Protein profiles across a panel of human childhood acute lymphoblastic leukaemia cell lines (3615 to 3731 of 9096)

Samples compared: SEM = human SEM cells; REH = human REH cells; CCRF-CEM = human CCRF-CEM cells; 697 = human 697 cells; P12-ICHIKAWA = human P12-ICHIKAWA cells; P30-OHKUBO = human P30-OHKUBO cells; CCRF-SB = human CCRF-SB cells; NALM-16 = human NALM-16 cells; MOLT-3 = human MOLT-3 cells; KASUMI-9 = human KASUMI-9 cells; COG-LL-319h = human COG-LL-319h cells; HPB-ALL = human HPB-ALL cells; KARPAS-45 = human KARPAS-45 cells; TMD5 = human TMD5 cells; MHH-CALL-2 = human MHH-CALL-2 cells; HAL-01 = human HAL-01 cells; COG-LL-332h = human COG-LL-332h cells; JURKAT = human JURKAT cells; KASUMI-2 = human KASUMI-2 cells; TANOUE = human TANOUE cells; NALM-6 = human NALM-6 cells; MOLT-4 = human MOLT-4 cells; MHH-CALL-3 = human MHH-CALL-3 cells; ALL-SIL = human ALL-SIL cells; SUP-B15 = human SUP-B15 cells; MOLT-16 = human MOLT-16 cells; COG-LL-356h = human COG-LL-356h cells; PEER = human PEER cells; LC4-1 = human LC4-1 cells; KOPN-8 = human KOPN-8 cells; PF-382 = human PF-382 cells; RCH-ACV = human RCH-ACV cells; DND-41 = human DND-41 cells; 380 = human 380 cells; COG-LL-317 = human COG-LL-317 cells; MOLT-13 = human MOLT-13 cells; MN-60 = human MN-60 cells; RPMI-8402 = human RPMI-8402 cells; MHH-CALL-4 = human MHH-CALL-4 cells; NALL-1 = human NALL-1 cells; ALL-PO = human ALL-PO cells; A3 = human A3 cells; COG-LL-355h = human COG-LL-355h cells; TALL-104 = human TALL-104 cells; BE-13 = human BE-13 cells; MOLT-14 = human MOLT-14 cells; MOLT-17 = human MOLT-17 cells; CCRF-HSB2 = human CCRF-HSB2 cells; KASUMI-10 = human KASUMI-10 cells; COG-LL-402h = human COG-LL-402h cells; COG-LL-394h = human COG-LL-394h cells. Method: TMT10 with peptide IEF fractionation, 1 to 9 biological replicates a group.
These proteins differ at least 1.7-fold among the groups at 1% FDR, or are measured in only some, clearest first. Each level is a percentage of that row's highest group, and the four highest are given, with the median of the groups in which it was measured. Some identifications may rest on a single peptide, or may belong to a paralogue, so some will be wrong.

Gene name	Description	Levels
ZNF384	Zinc finger protein 384	HPB-ALL (100), 380 (100), JURKAT (97), ALL-SIL (96), median of 51 (81)
DCUN1D5	DCN1-like protein 5	A3 (100), MOLT-14 (84), MOLT-4 (78), HPB-ALL (77), median of 51 (54)
NKX2-5	Homeobox protein Nkx-2.5	CCRF-CEM (100), BE-13 (90), PEER (79), COG-LL-402h (18), median of 47 (4)
CAMKMT	Calmodulin-lysine N-methyltransferase	BE-13 (100), KASUMI-9 (89), HAL-01 (85), NALM-6 (85), median of 51 (60)
CLYBL	Citramalyl-CoA lyase, mitochondrial	LC4-1 (100), P30-OHKUBO (84), MN-60 (68), KASUMI-9 (66), median of 51 (40)
BIRC3	Baculoviral IAP repeat-containing protein 3	COG-LL-356h (100), CCRF-SB (79), HPB-ALL (48), MN-60 (38), median of 44 (17)
ABHD2	Monoacylglycerol lipase ABHD2	KASUMI-10 (100), TALL-104 (47), COG-LL-355h (45), COG-LL-332h (43), median of 51 (15)
TANGO6	Transport and Golgi organization protein 6 homolog	MOLT-17 (100), MOLT-16 (95), MN-60 (94), P12-ICHIKAWA (89), median of 51 (69)
DDC	dopa decarboxylase	HPB-ALL (100), COG-LL-332h (40), COG-LL-319h (36), KASUMI-9 (24), median of 20 (15)
EML3	Echinoderm microtubule-associated protein-like 3	TALL-104 (100), ALL-PO (81), COG-LL-355h (72), COG-LL-356h (69), median of 51 (49)
FKBP9	Peptidyl-prolyl cis-trans isomerase FKBP9	CCRF-SB (100), HAL-01 (43), TMD5 (39), COG-LL-356h (37), median of 30 (8)
HYLS1	Centriolar and ciliogenesis-associated protein HYLS1	380 (100), MHH-CALL-3 (83), COG-LL-319h (78), NALL-1 (78), median of 51 (46)
GTF2IRD1	General transcription factor II-I repeat domain-containing protein 1	REH (100), COG-LL-394h (90), 697 (87), RCH-ACV (81), median of 51 (52)
GXYLT1	Glucoside xylosyltransferase 1	KARPAS-45 (100), COG-LL-394h (92), ALL-PO (79), RCH-ACV (78), median of 51 (55)
RSAD2	S-adenosylmethionine-dependent nucleotide dehydratase RSAD2	TALL-104 (100), PEER (78), CCRF-HSB2 (31), BE-13 (28), median of 27 (11)
NYNRIN	Protein NYNRIN	MHH-CALL-3 (100), COG-LL-402h (85), 697 (80), RCH-ACV (71), median of 51 (33)
IRX1	Iroquois-class homeodomain protein IRX-1	697 (100), REH (85), COG-LL-355h (83), ALL-PO (46), median of 38 (14)
ARID1B	AT-rich interactive domain-containing protein 1B	REH (100), KASUMI-10 (98), SUP-B15 (87), MOLT-13 (83), median of 51 (59)
RHEB	GTP-binding protein Rheb	SEM (100), COG-LL-319h (86), MHH-CALL-3 (84), KASUMI-2 (83), median of 51 (64)
CLIC5	Chloride intracellular channel protein 5	COG-LL-394h (100), COG-LL-355h (91), REH (28), MHH-CALL-4 (23), median of 23 (8)
SMARCC1	SWI/SNF complex subunit SMARCC1	MOLT-13 (100), KARPAS-45 (93), RPMI-8402 (90), JURKAT (84), median of 51 (66)
PLPP3	Phospholipid phosphatase 3	CCRF-SB (100), COG-LL-332h (75), HPB-ALL (25), RPMI-8402 (12), median of 12 (6)
ZNF71	zinc finger protein 71	HPB-ALL (100), KASUMI-9 (86), COG-LL-319h (86), TMD5 (85), median of 51 (69)
PARP9	Protein mono-ADP-ribosyltransferase PARP9	TALL-104 (100), COG-LL-394h (75), COG-LL-356h (75), KOPN-8 (67), median of 51 (42)
TNFRSF17	Tumor necrosis factor receptor superfamily member 17	COG-LL-356h (100), CCRF-SB (68), MN-60 (42), LC4-1 (15), median of 32 (10)
RNGTT	mRNA-capping enzyme	KARPAS-45 (100), ALL-PO (91), P12-ICHIKAWA (91), HPB-ALL (89), median of 51 (70)
MAP1S	Microtubule-associated protein 1S	COG-LL-355h (100), MHH-CALL-4 (99), NALL-1 (83), COG-LL-394h (82), median of 51 (57)
UGT2B17	UDP-glucuronosyltransferase 2B17	CCRF-SB (100), COG-LL-356h (45), LC4-1 (7), RPMI-8402 (7), median of 20 (3)
CCS	copper chaperone for superoxide dismutase	RPMI-8402 (100), COG-LL-402h (98), TALL-104 (80), MOLT-14 (79), median of 51 (48)
MCL1	Induced myeloid leukemia cell differentiation protein Mcl-1	MN-60 (100), TANOUE (97), TALL-104 (43), COG-LL-402h (41), median of 51 (27)
LPCAT4	Lysophospholipid acyltransferase LPCAT4	NALL-1 (100), TALL-104 (99), HPB-ALL (91), COG-LL-356h (87), median of 51 (58)
STRIP2	Striatin-interacting protein 2	MOLT-3 (100), COG-LL-317 (84), JURKAT (80), A3 (78), median of 51 (50)
CDV3	Protein CDV3 homolog	MN-60 (100), TANOUE (67), HPB-ALL (64), CCRF-SB (58), median of 51 (42)
MEF2A	Myocyte-specific enhancer factor 2A	ALL-PO (100), COG-LL-394h (79), COG-LL-402h (71), COG-LL-319h (67), median of 51 (41)
SNX3	Sorting nexin-3	TALL-104 (100), KASUMI-10 (99), COG-LL-355h (96), ALL-SIL (92), median of 51 (70)
HSPA5	Endoplasmic reticulum chaperone BiP	TANOUE (100), TALL-104 (80), CCRF-SB (80), MOLT-16 (78), median of 51 (48)
SNX13	Sorting nexin-13	A3 (100), PEER (95), JURKAT (83), CCRF-SB (82), median of 51 (61)
CYB5R4	Cytochrome b5 reductase 4	380 (100), MOLT-16 (87), CCRF-HSB2 (87), JURKAT (84), median of 51 (61)
NAPG	Gamma-soluble NSF attachment protein	JURKAT (100), NALM-16 (97), A3 (97), CCRF-SB (97), median of 51 (70)
NMI	N-myc-interactor	TALL-104 (100), COG-LL-356h (95), CCRF-SB (94), COG-LL-394h (79), median of 51 (46)
RNF14	E3 ubiquitin-protein ligase RNF14	MOLT-13 (100), MN-60 (88), DND-41 (87), COG-LL-394h (82), median of 51 (56)
IGF2R	Cation-independent mannose-6-phosphate receptor	KARPAS-45 (100), ALL-SIL (81), TALL-104 (79), CCRF-HSB2 (77), median of 51 (48)
MAP1LC3B	microtubule associated protein 1 light chain 3 beta	KASUMI-2 (100), TANOUE (70), COG-LL-402h (70), RCH-ACV (64), median of 51 (41)
PRMT6	Protein arginine N-methyltransferase 6	HPB-ALL (100), COG-LL-355h (93), COG-LL-394h (91), 380 (90), median of 51 (68)
LYSMD2	LysM and putative peptidoglycan-binding domain-containing protein 2	COG-LL-356h (100), CCRF-SB (90), COG-LL-394h (79), COG-LL-355h (73), median of 51 (60)
PPP2R5E	Serine/threonine-protein phosphatase 2A 56 kDa regulatory subunit epsilon isoform	KARPAS-45 (100), ALL-SIL (71), NALM-16 (67), COG-LL-332h (65), median of 51 (54)
MSX1	Homeobox protein MSX-1	KASUMI-2 (100), 697 (60), COG-LL-356h (46), MHH-CALL-3 (44), median of 41 (18)
MRPL37	Large ribosomal subunit protein mL37	MN-60 (100), COG-LL-356h (84), TANOUE (84), CCRF-SB (82), median of 51 (66)
CHD6	Chromodomain-helicase-DNA-binding protein 6	RPMI-8402 (100), MOLT-3 (89), P12-ICHIKAWA (87), CCRF-CEM (85), median of 51 (62)
GORAB	RAB6-interacting golgin	PF-382 (100), SEM (100), 697 (100), COG-LL-319h (99), median of 51 (73)
EML4	EMAP like 4	TALL-104 (100), CCRF-SB (61), P12-ICHIKAWA (50), MOLT-17 (36), median of 47 (21)
WASHC4	WASH complex subunit 4	KASUMI-10 (100), COG-LL-355h (92), MHH-CALL-4 (90), COG-LL-394h (89), median of 51 (67)
GINS3	DNA replication complex GINS protein PSF3	KOPN-8 (100), COG-LL-319h (98), DND-41 (96), MOLT-3 (94), median of 51 (75)
LSM7	U6 snRNA-associated Sm-like protein LSm7	ALL-SIL (100), TANOUE (94), PEER (91), DND-41 (89), median of 51 (74)
ARL3	ADP-ribosylation factor-like protein 3	KARPAS-45 (100), CCRF-SB (72), TANOUE (70), MN-60 (67), median of 51 (52)
ALAD	Delta-aminolevulinic acid dehydratase	COG-LL-394h (100), COG-LL-402h (85), TALL-104 (82), CCRF-HSB2 (72), median of 51 (50)
ADAT1	tRNA-specific adenosine deaminase 1	CCRF-SB (100), DND-41 (90), KASUMI-10 (84), KARPAS-45 (82), median of 51 (70)
METTL8	methyltransferase like 8	COG-LL-356h (100), CCRF-SB (93), TANOUE (76), NALM-6 (75), median of 51 (53)
MLLT10	Protein AF-10	NALL-1 (100), P30-OHKUBO (82), KOPN-8 (82), KARPAS-45 (80), median of 51 (58)
PDE4B	3',5'-cyclic-AMP phosphodiesterase 4B	TALL-104 (100), COG-LL-355h (97), MHH-CALL-2 (80), TMD5 (67), median of 42 (26)
ACVR1	Activin receptor type-1	TALL-104 (100), COG-LL-355h (65), A3 (53), SUP-B15 (52), median of 29 (30)
LCMT1	Leucine carboxyl methyltransferase 1	MOLT-13 (100), HPB-ALL (95), PEER (93), BE-13 (90), median of 51 (58)
PHC1	Polyhomeotic-like protein 1	MHH-CALL-3 (100), COG-LL-402h (96), KARPAS-45 (91), KASUMI-9 (90), median of 51 (70)
PSMG3	Proteasome assembly chaperone 3	PEER (100), A3 (97), ALL-SIL (88), KARPAS-45 (84), median of 51 (52)
TTC33	Tetratricopeptide repeat protein 33	MOLT-3 (100), REH (97), DND-41 (97), JURKAT (96), median of 51 (60)
PPP1R21	Protein phosphatase 1 regulatory subunit 21	KASUMI-9 (100), KASUMI-10 (99), LC4-1 (97), TALL-104 (93), median of 51 (64)
FCRLA	Fc receptor-like A	KASUMI-10 (100), MN-60 (88), COG-LL-319h (54), KOPN-8 (51), median of 51 (10)
TTC3	E3 ubiquitin-protein ligase TTC3	697 (100), RPMI-8402 (94), KARPAS-45 (88), P12-ICHIKAWA (87), median of 51 (63)
TJP2	Tight junction protein 2	MHH-CALL-3 (100), COG-LL-319h (86), TANOUE (75), KASUMI-2 (73), median of 50 (20)
CALU	Calumenin	TANOUE (100), COG-LL-355h (88), SEM (81), ALL-PO (79), median of 51 (49)
MIGA1	mitoguardin 1	ALL-PO (100), DND-41 (85), JURKAT (85), TALL-104 (80), median of 51 (42)
EOMES	Eomesodermin homolog	CCRF-SB (100), TALL-104 (63), MOLT-17 (47), MOLT-16 (42), median of 41 (13)
MEAK7	MTOR-associated protein MEAK7	COG-LL-355h (100), MN-60 (99), COG-LL-402h (94), COG-LL-356h (80), median of 51 (52)
DNAJB6	DnaJ heat shock protein family (Hsp40) member B6	KASUMI-2 (100), REH (96), MOLT-4 (93), SEM (68), median of 51 (37)
DPYD	Dihydropyrimidine dehydrogenase [NADP(+)]	DND-41 (100), BE-13 (98), CCRF-HSB2 (94), RPMI-8402 (82), median of 51 (29)
TRAK1	trafficking kinesin protein 1	MN-60 (100), COG-LL-355h (98), 697 (94), COG-LL-394h (92), median of 51 (53)
STK24	serine/threonine kinase 24	TALL-104 (100), HPB-ALL (83), MN-60 (81), MOLT-13 (78), median of 51 (60)
PTGDR2	Prostaglandin D2 receptor 2	ALL-SIL (100), CCRF-CEM (71), MOLT-13 (50), PEER (26), median of 42 (10)
MYO5A	myosin VA	CCRF-HSB2 (100), CCRF-SB (100), COG-LL-355h (86), COG-LL-319h (80), median of 51 (55)
PSIP1	PC4 and SFRS1-interacting protein	ALL-SIL (100), KARPAS-45 (97), CCRF-HSB2 (92), RPMI-8402 (90), median of 51 (61)
RPUSD3	Mitochondrial mRNA pseudouridine synthase RPUSD3	ALL-PO (100), SEM (88), TMD5 (78), COG-LL-356h (77), median of 51 (59)
GLYATL2	Glycine N-acyltransferase-like protein 2	MOLT-13 (100), MN-60 (70), MHH-CALL-2 (34), TMD5 (26), median of 25 (8)
TUBE1	Tubulin epsilon chain	JURKAT (100), A3 (90), DND-41 (84), PEER (82), median of 51 (58)
PDZD8	PDZ domain-containing protein 8	RPMI-8402 (100), BE-13 (84), PEER (78), TALL-104 (59), median of 51 (50)
DMXL1	Dmx like 1	CCRF-SB (100), MN-60 (97), COG-LL-332h (89), P12-ICHIKAWA (82), median of 45 (47)
TGFBRAP1	transforming growth factor beta receptor associated protein 1	COG-LL-355h (100), TALL-104 (72), BE-13 (68), KASUMI-10 (67), median of 51 (56)
USP44	Ubiquitin carboxyl-terminal hydrolase 44	A3 (100), P12-ICHIKAWA (91), MOLT-16 (84), COG-LL-332h (80), median of 41 (14)
CYP7B1	Cytochrome P450 7B1	CCRF-SB (100), COG-LL-356h (88), P30-OHKUBO (56), 697 (19), median of 32 (8)
ZNF274	Neurotrophin receptor-interacting factor homolog	REH (100), KARPAS-45 (87), MHH-CALL-3 (86), COG-LL-402h (76), median of 51 (45)
TCF12	Transcription factor 12	A3 (100), JURKAT (96), HPB-ALL (93), KARPAS-45 (92), median of 51 (56)
BICRAL	BRD4-interacting chromatin-remodeling complex-associated protein-like	P30-OHKUBO (100), MHH-CALL-2 (92), ALL-SIL (90), TANOUE (89), median of 51 (71)
ARMCX5	Armadillo repeat-containing X-linked protein 5	697 (100), RPMI-8402 (94), MOLT-4 (87), NALM-6 (84), median of 51 (58)
HPS1	BLOC-3 complex member HPS1	COG-LL-394h (100), TMD5 (80), COG-LL-355h (73), P30-OHKUBO (70), median of 51 (43)
MYO1E	Unconventional myosin-Ie	TALL-104 (100), COG-LL-356h (77), CCRF-SB (64), NALM-16 (43), median of 51 (8)
MDC1	Mediator of DNA damage checkpoint protein 1	SUP-B15 (100), MOLT-14 (86), SEM (84), PEER (84), median of 51 (63)
PYROXD2	Pyridine nucleotide-disulfide oxidoreductase domain-containing protein 2	P30-OHKUBO (100), KASUMI-10 (46), BE-13 (43), KARPAS-45 (43), median of 43 (21)
ADCY3	Adenylate cyclase type 3	MOLT-16 (100), HAL-01 (78), MHH-CALL-2 (75), NALL-1 (74), median of 51 (44)
RCN2	Reticulocalbin-2	COG-LL-332h (100), MOLT-14 (97), ALL-PO (89), ALL-SIL (89), median of 51 (71)
SMPD2	Sphingomyelin phosphodiesterase 2	KOPN-8 (100), MHH-CALL-2 (83), LC4-1 (75), COG-LL-319h (69), median of 51 (48)
HOXA10	Homeobox protein Hox-A10	KOPN-8 (100), BE-13 (17), PEER (16), COG-LL-356h (16), median of 21 (13)
SKI	Ski oncogene	CCRF-HSB2 (100), KARPAS-45 (72), ALL-SIL (62), 697 (59), median of 51 (38)
RARS1	Arginine--tRNA ligase, cytoplasmic	CCRF-SB (100), MN-60 (98), COG-LL-356h (92), A3 (92), median of 51 (69)
PDIA4	Protein disulfide-isomerase A4	TANOUE (100), KASUMI-2 (99), 697 (84), TALL-104 (80), median of 51 (55)
SLC38A2	Sodium-coupled neutral amino acid symporter 2	COG-LL-332h (100), MOLT-4 (87), PF-382 (86), HPB-ALL (81), median of 51 (40)
PALS1	Protein PALS1	TANOUE (100), NALM-6 (77), HPB-ALL (75), MOLT-4 (75), median of 51 (47)
ASXL1	Polycomb group protein ASXL1	MOLT-4 (100), MOLT-3 (74), DND-41 (73), RPMI-8402 (71), median of 51 (53)
GUF1	Translation factor GUF1, mitochondrial	KASUMI-10 (100), COG-LL-356h (91), ALL-PO (91), SEM (90), median of 51 (59)
UGCG	Ceramide glucosyltransferase	SUP-B15 (100), SEM (89), TMD5 (87), KARPAS-45 (87), median of 51 (45)
TACC1	Transforming acidic coiled-coil-containing protein 1	TALL-104 (100), CCRF-SB (100), COG-LL-356h (94), MOLT-16 (79), median of 51 (51)
AFDN	afadin, adherens junction formation factor	KASUMI-10 (100), MHH-CALL-3 (62), HAL-01 (46), KASUMI-2 (43), median of 51 (28)
HMCES	Abasic site processing protein HMCES	MN-60 (100), COG-LL-402h (75), COG-LL-319h (69), KASUMI-9 (67), median of 51 (43)
DNPH1	5-hydroxymethyl-dUMP N-hydrolase	ALL-PO (100), TALL-104 (98), CCRF-SB (83), REH (82), median of 46 (45)
GTF3C5	General transcription factor 3C polypeptide 5	RPMI-8402 (100), COG-LL-332h (98), HPB-ALL (86), CCRF-HSB2 (84), median of 51 (58)
UBXN10	UBX domain-containing protein 10	KOPN-8 (100), NALL-1 (67), MHH-CALL-2 (63), SUP-B15 (46), median of 37 (13)
TMEM63C	Osmosensitive cation channel TMEM63C	COG-LL-319h (100), COG-LL-402h (96), A3 (89), RCH-ACV (73), median of 44 (17)
MANF	Mesencephalic astrocyte-derived neurotrophic factor	TALL-104 (100), A3 (89), JURKAT (77), BE-13 (70), median of 51 (54)
MTCL1	microtubule crosslinking factor 1	MHH-CALL-3 (100), RCH-ACV (67), 697 (64), COG-LL-319h (46), median of 43 (13)